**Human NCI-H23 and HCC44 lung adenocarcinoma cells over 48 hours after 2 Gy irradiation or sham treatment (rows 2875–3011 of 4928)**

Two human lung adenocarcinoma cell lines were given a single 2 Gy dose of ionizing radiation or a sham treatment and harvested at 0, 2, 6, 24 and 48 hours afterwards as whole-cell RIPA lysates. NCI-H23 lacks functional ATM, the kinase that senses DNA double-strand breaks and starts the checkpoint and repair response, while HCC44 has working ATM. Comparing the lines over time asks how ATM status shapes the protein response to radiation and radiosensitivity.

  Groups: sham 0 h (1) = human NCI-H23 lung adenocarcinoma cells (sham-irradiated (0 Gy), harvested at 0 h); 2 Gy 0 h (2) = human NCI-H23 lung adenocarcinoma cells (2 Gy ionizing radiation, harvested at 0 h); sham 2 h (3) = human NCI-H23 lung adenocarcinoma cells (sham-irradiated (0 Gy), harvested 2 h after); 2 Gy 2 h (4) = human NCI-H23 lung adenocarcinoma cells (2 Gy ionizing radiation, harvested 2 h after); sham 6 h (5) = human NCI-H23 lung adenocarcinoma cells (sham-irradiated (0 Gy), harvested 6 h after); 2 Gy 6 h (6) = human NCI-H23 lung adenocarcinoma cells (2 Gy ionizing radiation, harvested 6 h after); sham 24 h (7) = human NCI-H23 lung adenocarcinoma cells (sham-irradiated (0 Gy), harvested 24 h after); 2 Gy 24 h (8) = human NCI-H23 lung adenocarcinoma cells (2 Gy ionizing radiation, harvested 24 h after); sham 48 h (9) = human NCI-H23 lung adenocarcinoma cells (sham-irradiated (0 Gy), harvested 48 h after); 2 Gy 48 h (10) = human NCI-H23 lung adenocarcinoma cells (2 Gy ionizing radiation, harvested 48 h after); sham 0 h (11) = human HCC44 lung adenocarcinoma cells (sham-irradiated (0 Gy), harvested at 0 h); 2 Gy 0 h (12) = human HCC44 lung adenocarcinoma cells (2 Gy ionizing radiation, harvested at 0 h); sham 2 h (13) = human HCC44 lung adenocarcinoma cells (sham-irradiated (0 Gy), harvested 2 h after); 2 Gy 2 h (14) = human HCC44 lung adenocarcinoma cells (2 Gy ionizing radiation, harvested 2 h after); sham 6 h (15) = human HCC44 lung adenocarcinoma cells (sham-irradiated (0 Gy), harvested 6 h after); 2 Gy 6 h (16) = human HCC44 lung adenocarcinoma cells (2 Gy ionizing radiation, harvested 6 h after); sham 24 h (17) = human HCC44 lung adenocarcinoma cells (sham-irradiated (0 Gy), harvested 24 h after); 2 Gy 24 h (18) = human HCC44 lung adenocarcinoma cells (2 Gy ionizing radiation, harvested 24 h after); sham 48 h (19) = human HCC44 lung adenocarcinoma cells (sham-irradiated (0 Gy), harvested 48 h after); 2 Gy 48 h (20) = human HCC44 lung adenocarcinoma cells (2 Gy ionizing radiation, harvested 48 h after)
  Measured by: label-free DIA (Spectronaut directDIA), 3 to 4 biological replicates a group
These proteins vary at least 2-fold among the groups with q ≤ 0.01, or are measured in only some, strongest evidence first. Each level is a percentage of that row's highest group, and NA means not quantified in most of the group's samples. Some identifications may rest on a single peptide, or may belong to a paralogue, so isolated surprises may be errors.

gene,protein id,sham 0 h (1),2 Gy 0 h (2),sham 2 h (3),2 Gy 2 h (4),sham 6 h (5),2 Gy 6 h (6),sham 24 h (7),2 Gy 24 h (8),sham 48 h (9),2 Gy 48 h (10),sham 0 h (11),2 Gy 0 h (12),sham 2 h (13),2 Gy 2 h (14),sham 6 h (15),2 Gy 6 h (16),sham 24 h (17),2 Gy 24 h (18),sham 48 h (19),2 Gy 48 h (20)
PAIP1,Q9H074,60,63,83,66,64,88,80,78,92,100,32,36,39,39,43,32,52,44,46,37
TMX4,Q9H1E5,81,91,80,72,87,86,85,81,100,87,46,53,39,47,46,43,40,49,48,43
LGALS8,O00214,62,64,59,72,69,63,52,58,37,48,99,100,79,81,95,88,86,94,76,79
CDR2L,Q86X02,NA,24,NA,28,NA,NA,NA,NA,12,16,100,90,61,75,81,68,59,66,94,51
PSMB7,Q99436,45,50,72,58,55,81,73,79,85,100,28,26,38,39,38,34,56,30,43,28
SEC24B,O95487,74,81,88,89,87,86,87,91,100,97,45,55,75,68,55,62,62,59,59,63
CCDC66,A2RUB6,56,55,95,95,61,100,49,60,53,69,NA,NA,NA,28,23,15,32,20,NA,10
TSPAN33,Q86UF1,29,28,54,43,59,57,65,56,100,45,NA,NA,NA,NA,NA,NA,NA,NA,NA,NA
DHX16,O60231,92,75,100,99,100,95,95,92,82,94,58,59,75,73,56,64,50,51,42,47
NFKB1,P19838,86,86,95,93,83,100,89,98,100,97,55,51,59,52,55,53,57,45,54,42
FLAD1,Q8NFF5,100,95,83,82,97,86,83,93,92,79,58,56,49,52,50,48,51,52,55,67
SH3BGRL2,Q9UJC5,60,70,69,59,65,89,90,100,76,98,17,NA,NA,27,20,19,29,30,54,31
LARP1,Q6PKG0,50,50,57,62,56,53,52,55,52,50,87,90,100,85,82,87,75,84,66,74
CEP131,Q9UPN4,43,40,58,66,57,51,64,72,51,58,66,60,100,87,92,83,85,89,85,79
MAGOH,P61326,100,49,71,59,59,55,72,69,51,48,35,46,29,30,37,25,41,35,35,38
RELB,Q01201,83,68,78,88,91,100,81,87,69,87,44,39,51,45,48,47,44,40,45,49
RCN3,Q96D15,22,21,24,35,26,23,31,36,21,21,92,91,87,82,80,74,77,100,85,64
ABCC10,Q5T3U5,90,100,72,79,92,73,68,71,64,60,60,49,54,61,55,60,47,51,43,46
PRPSAP1,Q14558,33,37,39,44,31,37,37,45,48,50,73,71,98,67,73,77,100,63,70,57
NCS1,P62166,31,35,41,35,38,42,46,41,43,59,54,55,49,66,68,54,65,62,100,77
LRRC1,Q9BTT6,81,89,75,83,86,85,79,84,100,83,43,47,48,52,50,50,46,58,57,68
PRSS21,Q9Y6M0,NA,NA,NA,100,NA,NA,NA,NA,NA,NA,53,54,53,53,54,62,62,71,83,86
MOCS3,O95396,63,61,75,100,60,96,72,90,55,70,22,29,39,54,30,25,25,25,25,19
CDC123,O75794,75,62,98,95,76,94,78,100,66,85,41,43,36,36,47,39,43,31,31,31
TPD52L2,O43399,38,51,43,42,40,40,38,35,37,45,62,68,52,58,60,59,76,70,100,66
TBC1D23,Q9NUY8,80,82,78,93,85,87,86,94,100,92,45,41,56,53,41,47,56,49,41,46
CARS2,Q9HA77,57,53,41,47,51,45,42,43,49,43,73,74,60,66,64,67,68,76,85,100
TUBA1A,Q71U36,55,58,83,72,70,82,87,99,98,100,38,46,38,37,43,41,58,36,43,34
RPS13,P62277,46,43,51,61,56,49,46,50,45,42,84,100,89,84,86,82,63,66,57,65
SNAPC1,Q16533,35,35,47,53,56,50,48,63,61,56,67,64,100,88,94,100,96,83,78,89
FAM171A2,A8MVW0,58,92,69,36,73,62,63,86,100,95,27,69,50,26,38,20,40,41,67,60
BRF2,Q9HAW0,84,100,92,96,89,93,73,75,58,77,31,41,46,61,37,48,40,40,45,48
MAGI3,Q5TCQ9,36,41,45,52,32,35,43,53,46,62,64,74,100,92,73,75,79,82,85,71
USE1,Q9NZ43,62,61,54,64,60,56,46,50,54,53,88,100,82,88,86,81,65,79,83,88
IWS1,Q96ST2,100,60,80,64,61,78,79,70,85,86,41,43,41,42,50,46,45,40,35,34
PHLDB1,Q86UU1,51,53,50,55,59,54,49,55,46,51,96,93,97,93,100,96,68,75,55,73
STAG1,Q8WVM7,100,54,42,43,43,47,41,43,25,24,49,47,42,39,46,46,33,38,24,30
MRPL28,Q13084,74,71,48,62,69,53,54,55,50,45,100,97,92,85,79,89,80,88,80,100
USP40,Q9NVE5,54,57,78,84,81,66,78,86,96,100,NA,NA,46,NA,NA,10,77,24,NA,74
AK6,Q9Y3D8,62,59,90,100,78,94,84,98,79,93,42,36,47,41,41,42,54,32,37,33
AHCYL1,O43865,56,60,76,66,76,74,71,89,100,99,44,39,48,49,51,52,40,39,59,71
INSR,P06213,60,63,44,44,55,55,65,69,100,67,24,22,15,27,22,34,30,23,37,28
NOS1AP,O75052,NA,NA,NA,NA,NA,NA,NA,NA,57,NA,NA,NA,15,NA,22,35,73,56,78,100
POLR1C,O15160,92,73,94,98,86,99,100,100,79,84,61,61,60,61,64,56,61,49,46,46
TAF5L,O75529,43,35,32,39,36,28,38,38,44,29,79,62,76,66,100,74,72,81,63,72
UTP4,Q969X6,100,39,37,39,39,32,33,35,22,21,79,82,80,74,78,84,53,67,39,49
ADCY3,O60266,44,59,45,51,52,50,46,50,48,43,84,88,76,82,85,90,84,90,96,100
PARP12,Q9H0J9,52,52,56,58,60,49,50,47,46,41,92,81,100,91,90,96,70,80,58,74
ANXA2,P07355,51,54,46,47,54,52,46,46,45,42,85,100,76,74,75,81,69,77,68,75
SERF1A,O75920,NA,NA,NA,NA,16,NA,NA,NA,NA,NA,68,56,82,81,83,93,75,81,100,70
NCALD,P61601,NA,37,44,22,31,32,43,40,23,36,62,66,93,60,100,77,65,73,91,60
ISG20L2,Q9H9L3,100,55,56,53,71,51,61,60,63,51,26,29,23,28,28,25,21,32,26,29
CERS5,Q8N5B7,92,100,63,88,83,90,68,84,85,73,46,32,51,52,29,50,38,44,26,48
FAM111A,Q96PZ2,44,42,44,49,50,34,47,50,45,35,86,100,96,74,84,81,81,94,65,91
AGL,P35573,41,39,53,53,55,55,68,77,76,100,33,29,40,33,37,38,63,32,41,34
MED12,Q93074,96,98,88,82,100,85,89,96,97,86,53,43,55,56,59,59,54,61,59,65
MRPL27,Q9P0M9,71,65,51,62,65,53,51,54,52,38,97,96,83,75,79,89,70,83,78,100
MGAT5,Q09328,54,59,45,48,51,45,48,48,53,50,100,94,83,88,88,94,73,80,74,81
TUBA4A,P68366,34,27,40,50,35,36,36,36,33,66,86,99,75,56,86,79,100,71,86,61
ANKRD11,Q6UB99,38,29,16,30,28,27,34,28,26,23,80,100,54,64,77,46,61,68,64,50
GDA,Q9Y2T3,62,50,72,49,57,73,71,78,100,86,NA,NA,38,68,52,98,NA,85,85,13
NOB1,Q9ULX3,47,48,53,62,51,51,45,49,45,45,100,90,85,79,84,99,77,67,58,67
BICD2,Q8TD16,41,46,52,53,48,58,53,50,41,47,56,70,66,71,74,72,73,73,100,68
RPL36AL,Q969Q0,49,42,43,53,54,45,46,50,50,44,90,100,97,78,89,93,76,83,70,80
HS2ST1,A0A8I5KW95,64,62,45,51,57,47,53,44,54,49,97,91,88,86,87,86,84,92,83,100
HTRA2,O43464,89,90,96,76,81,93,99,81,92,100,42,59,51,58,50,48,49,48,65,52
TELO2,Q9Y4R8,74,66,88,95,79,98,87,100,91,97,49,49,51,48,46,48,59,43,48,46
FAM111B,Q6SJ93,29,28,39,43,39,38,36,34,28,28,51,56,100,53,62,69,76,73,45,56
YBX1,P67809,41,46,66,37,41,45,52,45,45,46,76,89,87,74,94,89,92,83,100,77
VTA1,Q9NP79,71,66,82,79,69,84,85,93,100,98,45,47,48,43,44,44,62,44,46,41
URB2,Q14146,100,47,56,55,46,41,54,34,36,18,78,83,40,43,63,50,32,48,21,26
GCSH,P23434,41,49,36,33,41,41,32,39,43,40,57,68,57,71,73,76,70,79,100,86
BRD3,Q15059,80,34,30,24,29,29,35,25,28,21,100,87,62,62,80,62,61,97,42,32
SHARPIN,Q9H0F6,58,54,46,79,59,57,89,100,90,94,NA,NA,NA,NA,NA,NA,23,NA,NA,19
TRIM38,O00635,NA,NA,NA,100,NA,NA,NA,NA,NA,NA,30,33,43,33,37,31,36,41,35,33
MAT2B,Q9NZL9,59,56,84,80,69,84,83,92,100,99,38,43,45,38,41,39,63,32,40,33
CLSPN,Q9HAW4,58,50,100,68,76,88,78,69,42,39,39,40,58,53,52,52,51,35,39,20
PHF10,Q8WUB8,95,78,86,87,100,83,85,85,91,75,43,58,45,46,48,47,46,44,59,59
PRKCG,P05129,81,87,68,73,72,71,71,100,95,87,35,44,40,41,41,32,63,49,43,45
INTS5,Q6P9B9,100,85,78,80,76,76,73,67,43,43,89,84,74,73,74,75,54,63,42,41
DAPK3,O43293,55,53,58,71,57,50,44,44,39,43,95,99,100,77,77,92,57,72,50,63
MCM10,Q7L590,70,63,79,78,100,84,76,81,44,45,44,41,48,49,35,56,43,53,45,46
DCTN3,O75935,60,74,89,70,71,90,79,78,95,100,36,39,47,45,49,45,56,45,52,39
SNIP1,Q8TAD8,100,57,67,69,78,59,70,74,67,68,39,28,37,44,42,36,43,50,28,37
COA8,Q96IL0,59,60,43,47,50,35,41,35,53,49,69,25,88,67,74,100,86,94,89,79
ATPAF2,Q8N5M1,98,100,75,74,90,81,87,88,93,87,55,38,52,61,50,59,60,60,71,81
PDCL,Q13371,37,39,54,52,47,48,54,48,65,70,64,71,78,67,84,79,100,73,99,99
NCOA3,Q9Y6Q9,62,74,86,71,73,70,75,83,93,100,45,44,50,58,50,50,51,46,52,45
CZIB,Q9NWV4,51,53,79,63,49,65,73,90,82,100,23,11,33,30,22,28,42,20,39,26
ADAT1,Q9BUB4,NA,NA,NA,29,39,NA,34,37,26,31,NA,NA,79,57,48,42,100,32,11,27
KBTBD2,Q8IY47,43,46,77,75,52,62,75,90,100,90,36,13,34,34,35,37,33,26,35,40
MCRIP1,C9JLW8,62,70,100,69,66,62,79,68,78,73,43,45,38,42,47,42,40,34,42,29
DIAPH2,O60879,52,53,48,59,60,51,57,64,79,72,78,71,94,78,80,85,92,85,98,100
TES,Q9UGI8,46,46,50,66,46,56,58,62,63,53,83,78,78,70,83,73,100,85,91,87
CENPE,Q02224,42,47,61,68,57,74,57,100,40,58,44,50,68,64,42,76,34,49,33,35
HMCES,Q96FZ2,69,68,74,81,77,86,78,85,100,89,44,47,54,51,51,50,65,56,57,59
GLRX2,Q9NS18,73,58,51,64,46,50,46,46,27,33,100,97,85,84,98,99,71,88,93,81
PGK2,P07205,19,46,52,63,53,52,84,71,100,94,NA,45,16,16,20,13,29,17,28,NA
PIAS4,Q8N2W9,100,94,79,88,95,82,82,81,66,68,61,43,63,69,69,71,52,58,50,60
VSIR,Q9H7M9,12,21,11,37,15,22,15,28,18,28,52,71,66,63,55,70,82,90,100,81
ARAP1,Q96P48,46,45,49,61,46,52,61,67,100,95,66,77,91,70,84,74,79,74,67,61
MYSM1,Q5VVJ2,100,82,66,52,62,72,76,72,65,80,43,35,30,32,29,28,31,33,23,26
NUDC,Q9Y266,74,79,97,82,77,95,86,98,93,100,52,44,50,48,50,51,66,45,48,39
NUP37,Q8NFH4,100,73,80,74,72,75,79,79,61,62,56,56,45,49,54,50,45,49,41,45
SCAF8,Q9UPN6,78,58,67,59,61,61,52,47,37,41,80,71,84,87,94,100,71,86,65,59
MRPL13,Q9BYD1,78,74,52,68,73,54,55,54,52,41,98,92,92,85,86,87,83,97,82,100
CDCA8,Q53HL2,100,64,48,46,64,45,43,45,27,28,36,43,33,40,38,37,27,45,20,23
CCDC186,Q7Z3E2,41,49,47,36,42,47,44,42,44,47,62,68,61,64,65,72,69,70,100,75
PLA2G4A,P47712,NA,9,11,25,23,19,12,27,25,20,67,70,79,79,67,75,100,72,66,56
GSTM3,P21266,43,43,55,54,42,62,69,81,97,100,37,36,35,31,37,37,60,42,72,61
TTC1,Q99614,69,82,100,73,66,87,94,85,84,91,39,34,33,46,49,41,60,41,69,40
YWHAE,P62258,53,53,72,62,58,74,73,80,92,100,38,34,35,37,42,39,59,43,57,48
GDI2,P50395,61,62,76,75,69,83,84,91,100,88,44,49,39,40,41,43,60,43,50,41
ATG12,O94817,49,58,79,65,56,55,70,83,92,100,32,26,46,34,31,18,40,30,21,28
ARMC9,Q7Z3E5,59,64,77,87,65,90,94,93,100,100,52,49,43,34,41,48,45,34,39,42
MTHFR,P42898,40,43,38,34,32,32,35,37,26,29,66,69,61,72,60,57,50,49,100,75
ACAA2,P42765,67,57,47,54,53,48,44,47,52,48,100,89,80,85,81,86,76,85,91,99
SLC27A3,Q5K4L6,64,55,32,51,48,48,48,58,67,52,89,80,71,64,61,68,64,84,95,100
INTS8,Q75QN2,100,78,79,77,70,68,67,66,43,41,74,58,66,67,67,64,49,58,39,42
ARMC5,Q96C12,91,82,92,100,99,91,88,83,60,53,46,57,68,73,63,63,49,49,39,32
CHD1L,Q86WJ1,83,86,73,84,92,76,80,84,100,81,54,55,57,63,58,60,44,51,50,58
PPP1R13B,A0A3B3ISJ2,65,45,49,48,54,47,61,53,51,51,75,80,87,58,64,68,88,87,100,91
RPS8,P62241,47,42,55,60,56,48,49,51,52,48,88,100,86,70,76,84,57,65,55,68
GMPS,P49915,64,60,79,87,73,92,87,100,94,100,38,37,48,45,45,45,71,41,49,39
SERPINB5,P36952,32,38,47,58,45,26,26,39,51,55,100,93,100,71,95,98,92,81,69,72
HSPH1,Q92598,61,62,87,80,59,83,81,92,91,100,43,39,46,43,45,45,61,38,43,34
L1RE1,Q9UN81,54,44,53,52,50,53,52,51,33,41,89,89,100,89,83,94,74,80,53,58
MRPL16,Q9NX20,64,68,47,62,65,48,45,48,47,43,93,100,79,76,66,79,69,85,73,87
ELL2,O00472,9,20,20,26,20,9,13,26,17,26,85,34,81,71,76,79,77,100,76,73
PANX1,Q96RD7,44,51,40,44,40,40,40,40,38,33,100,71,72,78,77,81,73,83,76,72
FKBP5,Q13451,43,43,55,60,45,57,64,74,100,98,63,59,77,70,77,71,98,74,93,76
PSD3,Q9NYI0,NA,20,NA,26,42,29,27,16,NA,NA,54,56,68,68,63,63,73,67,100,96
AHSA1,O95433,67,69,84,84,74,88,86,94,100,95,45,48,46,43,47,46,60,46,46,39
JUN,P05412,45,32,63,31,25,34,38,24,21,39,92,85,100,91,85,81,44,53,53,38
SPC25,Q9HBM1,74,78,94,74,84,95,99,100,92,100,42,27,60,57,54,54,73,57,75,54
GFPT1,Q06210,45,45,67,64,52,67,70,83,100,87,36,35,54,38,37,42,51,31,34,34
CPS1,P31327,84,78,59,69,67,100,77,85,93,100,22,31,36,34,23,32,22,34,26,27